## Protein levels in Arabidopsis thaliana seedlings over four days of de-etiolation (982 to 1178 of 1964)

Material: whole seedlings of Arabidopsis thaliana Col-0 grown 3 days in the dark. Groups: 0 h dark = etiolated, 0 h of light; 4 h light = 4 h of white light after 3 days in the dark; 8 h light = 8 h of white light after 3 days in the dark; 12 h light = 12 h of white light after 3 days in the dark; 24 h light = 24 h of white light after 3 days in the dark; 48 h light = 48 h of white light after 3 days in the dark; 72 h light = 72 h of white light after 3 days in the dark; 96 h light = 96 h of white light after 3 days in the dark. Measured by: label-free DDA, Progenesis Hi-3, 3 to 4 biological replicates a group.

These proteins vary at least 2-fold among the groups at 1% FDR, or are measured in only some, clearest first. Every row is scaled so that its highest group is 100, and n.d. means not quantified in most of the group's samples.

gene,protein,0 h dark,4 h light,8 h light,12 h light,24 h light,48 h light,72 h light,96 h light
At1g30570,Probable receptor-like protein kinase At1g30570,95,93,100,87,88,88,24,25
UMK3,UMP-CMP kinase 3,100,89,87,79,59,57,43,45
APG,GDSL esterase/lipase APG,100,92,97,87,59,33,33,34
RABF2A,Ras-related protein RABF2a,97,100,94,79,63,57,43,42
At5g45670,GDSL esterase/lipase At5g45670,100,77,71,49,37,35,43,51
At3g47560,Alpha/beta-Hydrolases superfamily protein,39,36,41,32,62,73,82,100
VPS51,Vacuolar protein sorting-associated protein 51 homolog,30,35,30,19,12,8,45,100
At2g36145,Expressed protein,45,31,43,41,59,84,99,100
UGT72D1,UDP-glycosyltransferase 72D1,92,81,100,88,65,41,39,15
AMI1,Amidase 1,20,28,24,33,49,86,100,97
GATC,"Glutamyl-tRNA(Gln) amidotransferase subunit C, chloroplastic/mitochondrial",41,35,38,43,62,76,98,100
At2g45060,Alanine-tRNA ligase,92,86,100,82,60,38,46,38
At5g06220,Uncharacterized protein At5g06220,26,23,34,40,49,70,94,100
At4g11860,Uncharacterized protein AT4g11860,21,23,24,26,38,79,37,100
FATA,"Oleoyl-acyl carrier protein thioesterase 1, chloroplastic",50,44,45,36,48,69,100,96
DHAD,"Dihydroxy-acid dehydratase, chloroplastic",46,45,54,50,75,100,91,98
At5g14790,TOG domain-containing protein,100,87,76,72,46,42,41,33
At5g66530,glucose-6-phosphate 1-epimerase,47,40,53,41,59,79,93,100
HVA22B,HVA22-like protein b,63,57,100,87,41,28,20,23
At1g74260,"Probable phosphoribosylformylglycinamidine synthase, chloroplastic/mitochondrial",40,41,41,41,62,80,100,96
LSF2,"Phosphoglucan phosphatase LSF2, chloroplastic",8,24,16,13,20,38,79,100
MES3,Methylesterase 3,37,36,53,51,64,77,88,100
ndhS,"NAD(P)H-quinone oxidoreductase subunit S, chloroplastic",29,28,27,44,42,49,87,100
OVA5,"Lysine--tRNA ligase, chloroplastic/mitochondrial",20,23,27,32,62,100,88,82
UGT72B1,UDP-glycosyltransferase 72B1,24,30,22,23,22,56,61,100
PUX11,Plant UBX domain-containing protein 11,89,99,84,100,67,43,38,33
HCF101,"Fe-S cluster assembly factor HCF101, chloroplastic",28,27,38,33,64,100,89,84
AT1G16850.1,,83,78,100,84,51,35,27,24
ACCT2,Acetyl-CoA acetyltransferase 2,100,89,96,87,59,29,43,36
ABCD1,ABC transporter D family member 1,74,92,100,87,48,7,42,12
PTAC5,"Protein disulfide isomerase pTAC5, chloroplastic",24,38,31,47,69,92,99,100
At5g15640,Mitochondrial substrate carrier family protein,37,36,35,39,49,70,91,100
At1g07040,"2-oxoadipate dioxygenase/decarboxylase, chloroplastic",95,97,91,100,91,72,31,26
At3g16850,Pectin lyase-like superfamily protein,100,87,81,90,65,44,42,37
SKL2,"Probable inactive shikimate kinase like 2, chloroplastic",39,41,46,50,72,87,89,100
WHY1,"Single-stranded DNA-binding protein WHY1, chloroplastic",23,29,33,36,48,98,100,91
LTA2,"Dihydrolipoyllysine-residue acetyltransferase component 4 of pyruvate dehydrogenase complex, chloroplastic",36,40,34,37,48,69,85,100
At3g03590,DM2 domain-containing protein,100,68,88,83,50,38,29,26
MSBP1,Membrane steroid-binding protein 1,100,94,100,99,76,34,35,20
OOP,"Organellar oligopeptidase A, chloroplastic/mitochondrial",34,35,33,33,39,55,100,88
TOC159,"Translocase of chloroplast 159, chloroplastic",31,36,44,43,60,83,83,100
SOT8,Cytosolic sulfotransferase 8,90,100,69,80,56,37,31,24
LPA3,Protein LPA3,25,27,33,24,57,100,89,75
PCK1,Phosphoenolpyruvate carboxykinase (ATP) 1,80,98,100,87,75,51,52,34
PAB,"Protein IN CHLOROPLAST ATPASE BIOGENESIS, chloroplastic",35,37,41,47,63,85,87,100
XTH11,Probable xyloglucan endotransglucosylase/hydrolase protein 11,47,70,34,100,72,44,22,17
SS3,"Starch synthase 3, chloroplastic/amyloplastic",37,27,37,44,63,58,99,100
RGP4,Probable UDP-arabinopyranose mutase 4,37,33,31,30,39,65,96,100
AT1G51805.1,,51,58,25,31,23,51,90,100
CARA,"Carbamoyl phosphate synthase small chain, chloroplastic",34,46,55,60,63,89,92,100
CRD1,"Magnesium-protoporphyrin IX monomethyl ester [oxidative] cyclase, chloroplastic",23,29,37,33,63,80,92,100
RGP1,UDP-arabinopyranose mutase 1,100,92,83,78,60,53,48,46
At4g13180,Uncharacterized protein,89,88,100,92,64,35,31,29
At5g16400,"Thioredoxin F2, chloroplastic",27,37,35,41,52,72,77,100
DSP4,"Phosphoglucan phosphatase DSP4, chloroplastic",29,37,37,32,32,39,70,100
XK1,D-ribulose kinase,20,20,29,18,37,64,100,80
At4g25580,CAP160 protein,100,86,73,56,46,30,36,23
ACX4,"Acyl-coenzyme A oxidase 4, peroxisomal",94,90,95,100,93,73,49,43
At5g12940,Leucine-rich repeat-containing N-terminal plant-type domain-containing protein,100,89,89,75,74,50,39,36
At2g25890,Oleosin,100,89,90,80,30,15,15,13
ABCI21,ABC transporter I family member 21,36,97,100,92,71,63,46,49
UBC35,Ubiquitin-conjugating enzyme E2 35,39,39,47,53,62,100,96,77
At1g26160,5'-deoxynucleotidase,43,36,50,29,67,100,86,87
At4g02360,T14P8.17,63,79,81,100,78,73,43,30
At4g33740,Myb-like protein X,100,88,81,70,53,27,55,55
UGT74E2,UDP-glycosyltransferase 74E2,82,99,96,100,96,53,65,28
SNL2,Paired amphipathic helix protein Sin3-like 2,82,89,92,100,58,57,22,20
AAE16,"Probable acyl-activating enzyme 16, chloroplastic",47,77,100,72,52,28,7,7
LIGB,Extradiol ring-cleavage dioxygenase,84,100,81,80,72,57,38,30
MPC4,Mitochondrial pyruvate carrier 4,96,100,85,89,68,51,39,44
At5g42765,Uncharacterized protein,40,34,42,41,71,100,93,88
At4g23670,Bet v I/Major latex protein domain-containing protein,39,43,50,59,87,93,100,97
PTAC6,"PLASTID TRANSCRIPTIONALLY ACTIVE protein 6, chloroplastic",11,20,28,33,59,77,100,89
At1g66430,"Probable fructokinase-6, chloroplastic",49,47,52,55,76,83,100,100
psaB,Photosystem I P700 chlorophyll a apoprotein A2,33,29,28,39,63,74,100,80
At2g30170,Probable protein phosphatase 2C 26,14,13,16,21,45,78,100,99
SRFR1,Suppressor of RPS4-RLD 1,100,97,71,77,68,49,44,26
STR10,Rhodanese-like domain-containing protein 10,17,19,26,16,34,76,76,100
FSD1,"Superoxide dismutase [Fe] 1, chloroplastic",26,23,21,27,31,79,100,84
At4g18070,AT4G18070 protein,100,86,84,79,49,35,42,20
IQD32,Protein IQ-DOMAIN 32,100,94,95,87,66,25,39,31
CLPR1,"ATP-dependent Clp protease proteolytic subunit-related protein 1, chloroplastic",36,44,50,57,70,62,97,100
OVA2,"Isoleucine--tRNA ligase, chloroplastic/mitochondrial",36,43,41,43,75,82,93,100
UGT85A1,UDP-glycosyltransferase 85A1,40,23,55,52,63,71,100,86
AVT6A,Amino acid transporter AVT6A,78,100,70,63,95,36,16,16
UGT71B1,UDP-glycosyltransferase 71B1,13,28,33,55,91,100,84,37
FZL,"Probable transmembrane GTPase FZO-like, chloroplastic",39,27,30,28,41,40,98,100
PYR1,Abscisic acid receptor PYR1,99,100,99,92,75,49,44,47
At3g03320,ASCH domain-containing protein,100,79,82,77,69,49,39,38
AT3G53990.1,,100,89,89,80,68,57,47,42
ACX1,Peroxisomal acyl-coenzyme A oxidase 1,89,99,96,100,78,45,57,44
At3g26460,Major latex protein-like,40,49,57,63,73,85,94,100
SSL5,Protein STRICTOSIDINE SYNTHASE-LIKE 5,100,37,38,42,25,16,12,9
At3g46630,Uncharacterized protein,23,22,18,36,48,65,100,95
EXLA2,Expansin-like A2,100,95,66,60,56,34,33,26
UXS4,UDP-glucuronic acid decarboxylase 4,100,88,73,69,50,32,71,75
GT-2,Trihelix transcription factor GT-2,7,89,30,59,42,75,98,100
CYOP,Probable cytosolic oligopeptidase A,35,38,33,33,38,54,100,86
At2g35010,"Thioredoxin O1, mitochondrial",100,88,98,90,77,67,36,44
SBT1.8,Subtilisin-like protease SBT1.8,100,94,90,96,71,57,54,44
ZHD4,Zinc-finger homeodomain protein 4,100,70,81,70,40,32,20,35
NDPK2,"Nucleoside diphosphate kinase II, chloroplastic",44,35,48,45,74,82,100,89
BCAT3,"Branched-chain-amino-acid aminotransferase 3, chloroplastic",39,42,50,50,68,81,91,100
ndhU,"NAD(P)H-quinone oxidoreductase subunit U, chloroplastic",38,19,30,24,33,58,86,100
At1g21065,Uncharacterized protein At1g21065,54,46,41,43,47,71,100,87
At5g14240,Uncharacterized protein At5g14240,100,90,80,72,55,52,44,37
At3g18230,Uncharacterized protein At3g18230,100,85,84,75,57,52,33,38
CML10,Calmodulin-like protein 10,33,26,23,13,22,38,61,100
At5g12110,Elongation factor 1-beta 1,91,85,94,100,97,65,41,46
CYTB5-B,Cytochrome b5 isoform B,95,86,100,86,66,52,43,47
EML3,Protein EMSY-LIKE 3,96,87,100,58,63,33,27,25
AT3G22950.1,,100,91,86,77,72,45,40,23
COBL7,COBRA-like protein 7,99,96,100,100,74,59,47,36
RPL12A/RPL12C,Large ribosomal subunit protein bL12cz,42,41,55,53,87,96,100,95
GLT1,"Glutamate synthase 1 [NADH], chloroplastic",31,35,36,38,40,67,86,100
GLYR1,Glyoxylate/succinic semialdehyde reductase 1,38,35,34,32,58,75,92,100
CAD1,Probable cinnamyl alcohol dehydrogenase 1,99,94,100,93,89,71,54,41
PER45,Peroxidase 45,100,86,86,89,94,85,57,48
IDH1,"Isocitrate dehydrogenase [NAD] regulatory subunit 1, mitochondrial",95,100,90,83,65,64,52,47
FTSHI4,"Probable inactive ATP-dependent zinc metalloprotease FTSHI 4, chloroplastic",18,32,38,34,62,52,96,100
TOR1,Microtubule-associated protein TORTIFOLIA1,100,81,87,70,57,18,52,56
ABC1K1,"Protein ACTIVITY OF BC1 COMPLEX KINASE 1, chloroplastic",11,22,16,26,34,100,58,62
PER64,Peroxidase 64,100,94,99,89,75,50,39,36
PGI1,"Glucose-6-phosphate isomerase 1, chloroplastic",45,41,42,41,52,78,92,100
SAM1,S-adenosylmethionine synthase 1,100,88,86,81,56,50,49,48
MSR4,"Peptide methionine sulfoxide reductase A4, chloroplastic",46,44,54,57,80,95,100,93
STR4A,"Rhodanese-like domain-containing protein 4A, chloroplastic",42,21,35,40,67,100,67,78
At1g14940,Bet v I/Major latex protein domain-containing protein,81,93,100,79,54,38,33,28
At5g48960,"HAD-superfamily hydrolase, subfamily IG, 5'-nucleotidase",35,39,46,42,77,59,90,100
LSM2,Sm-like protein LSM2,100,78,89,98,70,51,44,35
CGR3,Probable pectin methylesterase CGR3,95,93,100,83,48,47,32,58
RER4,"Protein RETICULATA-RELATED 4, chloroplastic",46,39,39,45,55,70,79,100
CFIS2,Pre-mRNA cleavage factor Im 25 kDa subunit 2,38,17,39,37,34,65,100,92
At5g16870,peptidyl-tRNA hydrolase,94,100,91,78,55,42,26,33
SCPL49,Serine carboxypeptidase-like 49,100,98,94,97,96,82,59,47
At5g01210,AT5g01210/F7J8_190,100,77,78,66,63,28,33,27
NRPB2,DNA-directed RNA polymerase II subunit 2,37,36,30,35,32,41,72,100
JAL4,Jacalin-related lectin 4,72,82,100,98,70,49,44,35
RABA2C,Ras-related protein RABA2c,96,100,97,95,68,41,60,64
At5g10740,Probable protein phosphatase 2C 69,100,86,100,90,57,20,47,39
At5g66720,Probable protein phosphatase 2C 80,47,45,55,60,84,100,91,90
GFA2,"Chaperone protein dnaJ GFA2, mitochondrial",40,38,34,43,51,65,77,100
DAPF,"Diaminopimelate epimerase, chloroplastic",39,55,53,50,73,100,85,90
VIPP1,"Membrane-associated protein VIPP1, chloroplastic",32,35,40,47,61,83,87,100
At1g61100,Disease resistance protein (TIR class),100,84,82,79,49,29,27,24
SAM2,S-adenosylmethionine synthase 2,100,86,81,82,56,55,48,47
At5g10830,(thale cress) hypothetical protein,100,70,81,60,52,37,33,30
At1g44770,At1g44770,100,93,77,84,61,65,34,35
At3g18790,(thale cress) hypothetical protein,30,38,33,41,66,96,100,86
JAL34,Jacalin-related lectin 34,81,100,89,93,73,63,52,37
At4g30330,Small nuclear ribonucleoprotein E,11,38,44,16,15,17,100,36
ndhJ,"NAD(P)H-quinone oxidoreductase subunit J, chloroplastic",18,30,26,20,36,49,94,100
RGP3,UDP-arabinopyranose mutase 3,41,37,35,34,42,69,100,99
ISPD,"2-C-methyl-D-erythritol 4-phosphate cytidylyltransferase, chloroplastic",42,46,50,46,71,85,90,100
ACO2,"Aconitate hydratase 2, mitochondrial",53,52,50,51,47,58,100,96
ChlADR1,"NADPH-dependent aldehyde reductase 1, chloroplastic",100,78,93,77,41,27,44,30
HIR2,Hypersensitive-induced response protein 2,100,50,96,60,30,22,10,27
SEC23D,Protein transport protein SEC23 D,36,42,29,31,49,100,92,84
FD2,"Ferredoxin-2, chloroplastic",17,42,14,25,39,58,77,100
TT10,Laccase-15,83,98,100,88,74,82,30,21
TIP41L,TIP41-like protein,16,17,19,9,15,21,100,100
At1g71250,GDSL esterase/lipase At1g71250,100,83,80,87,76,69,32,34
TOM2AH1,Tetraspanin-20,22,46,42,40,70,77,98,100
At1g80030,AT1G80030 protein,38,32,44,42,70,99,90,100
At1g28660,GDSL esterase/lipase At1g28660,73,83,96,97,100,79,56,45
SUC1,Sucrose transport protein SUC1,25,45,49,66,55,75,79,100
NFS2,"Cysteine desulfurase 1, chloroplastic",35,37,42,30,61,54,100,93
NCA1,Protein NCA1,31,33,35,48,55,62,70,100
2ODDC23.1/2ODDC23.3,Homoarginine-6-hydroxylase 2-ODD-C23.1,17,18,20,19,32,42,17,100
GULLO5/GULLO6,L-gulonolactone oxidase 5,100,93,75,81,70,51,44,41
PDH-E1 ALPHA,"Pyruvate dehydrogenase E1 component subunit alpha-3, chloroplastic",36,41,44,43,48,72,90,100
ABCB28,ABC transporter B family member 28,20,26,36,29,60,68,100,90
At5g20200,Nucleoporin-like protein,86,76,100,82,54,42,44,28
PER69,Peroxidase 69,93,100,86,98,80,70,46,36
DIT1,"Dicarboxylate transporter 1, chloroplastic",41,32,38,38,47,69,88,100
UKL3,Uridine kinase-like protein 3,67,100,82,37,31,16,9,15
At5g45490,Probable disease resistance protein At5g45490,93,100,88,88,59,42,54,46
AKHSDH1,"Bifunctional aspartokinase/homoserine dehydrogenase 1, chloroplastic",33,41,48,46,64,60,90,100
FLN1,"Fructokinase-like 1, chloroplastic",24,34,38,41,89,100,80,68
At4g15630,CASP-like protein 1E1,22,39,36,41,44,44,46,100
KIN2,Stress-induced protein KIN2,45,44,53,48,58,65,80,100
At4g26965,NADH dehydrogenase [ubiquinone] 1 alpha subcomplex subunit 12,100,84,62,77,54,9,45,18
GDPD2,Glycerophosphodiester phosphodiesterase GDPD2,100,76,55,47,35,44,28,29
ICDH,Peroxisomal isocitrate dehydrogenase [NADP],95,100,89,83,69,43,40,32
AT5G41140.1,,98,82,100,89,69,66,25,19
At2g27290,At2g27290,38,31,30,40,52,71,90,100
RPL24,Large ribosomal subunit protein uL24c,41,45,48,47,75,94,100,96
At4g08690,(thale cress) hypothetical protein,66,64,91,100,58,34,31,31
GSNAP,Gamma-soluble NSF attachment protein,100,88,89,78,70,56,41,41
At4g30600,AT4g30600/F17I23_60,100,41,42,51,28,31,17,15
SPDSYN2,Spermidine synthase 2,51,50,56,55,64,83,88,100
AATP2,"ADP,ATP carrier protein 2, chloroplastic",61,78,84,100,91,96,21,39
AT4G00860.1,,42,44,44,42,62,67,100,91
TNO1,Trans-Golgi network-localized SYP41-interacting protein 1,8,15,19,21,53,98,100,92
At1g62850,Class I peptide chain release factor,19,33,58,73,78,70,84,100
At2g34930,Disease resistance family protein / LRR family protein,100,98,80,94,68,61,44,30
QCR7-1/QCR7-2,"Cytochrome b-c1 complex subunit 7-1, mitochondrial",48,43,56,61,63,86,93,100